Culture supernatant proteins of Staphylococcus aureus NCTC 8325 exposed to sorafenib, PK150 and their control analogs

Sorafenib is an anti-cancer kinase inhibitor that was found to kill methicillin-resistant Staphylococcus aureus. PK150 is a more potent synthetic analog, and SFN-C and PK150-C are control analogs of the two drugs. S. aureus NCTC 8325 cells grown for 5 hours were washed, resuspended at high density in fresh medium and exposed for 75 minutes to sorafenib or SFN-C (1.5 µM), PK150 or PK150-C (0.15 µM), or to the DMSO vehicle. The cell-free culture supernatants were then filtered and their proteins precipitated for analysis; the drugs are proposed to act partly by altering signal peptidase IB and so stimulating protein secretion.

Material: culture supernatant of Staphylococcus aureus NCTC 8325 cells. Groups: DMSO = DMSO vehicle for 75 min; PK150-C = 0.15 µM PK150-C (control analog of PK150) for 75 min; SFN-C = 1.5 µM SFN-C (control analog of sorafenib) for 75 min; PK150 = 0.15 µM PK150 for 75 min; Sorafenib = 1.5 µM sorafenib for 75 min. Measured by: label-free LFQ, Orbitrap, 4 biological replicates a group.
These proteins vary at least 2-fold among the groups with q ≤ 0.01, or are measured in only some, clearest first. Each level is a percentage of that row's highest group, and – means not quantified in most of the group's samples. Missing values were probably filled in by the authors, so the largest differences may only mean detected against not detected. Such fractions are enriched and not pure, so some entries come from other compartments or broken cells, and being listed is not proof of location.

gene,description,DMSO,PK150-C,SFN-C,PK150,Sorafenib
SAOUHSC_01186,protein-serine/threonine phosphatase,100,88,95,85,8
sl11,Staphylococcal superantigen-like 11,54,64,68,100,13
SAOUHSC_00192,Coagulase,57,92,62,100,19
SAOUHSC_01005,Pesticidal crystal protein Cry22Aa Ig-like domain-containing protein,24,32,30,57,100
SAOUHSC_02466,Truncated MHC class II analog protein,23,32,33,45,100
purQ,Phosphoribosylformylglycinamidine synthase subunit PurQ,99,82,100,64,20
SAOUHSC_01467,Penicillin-binding protein 2,22,24,21,35,100
msrR,Regulatory protein MsrR,35,40,40,60,100
SAOUHSC_02583,"Transcriptional regulator, putative",28,34,38,54,100
rpmE2,Large ribosomal subunit protein bL31B,100,91,73,61,32

The sorafenib samples stand apart: penicillin-binding protein 2, MsrR, the truncated MHC class II analog protein and a Cry22Aa Ig-like domain protein all peak there. In the same samples a serine/threonine phosphatase, PurQ and ribosomal protein bL31B fall to their lowest levels. Coagulase and superantigen-like protein Ssl11 instead peak with PK150 and are lowest with sorafenib, so the two drugs do not shift the supernatant in the same way. Supernatants from such dense cultures also carry cytoplasmic and membrane proteins released from cells, not only classically secreted ones.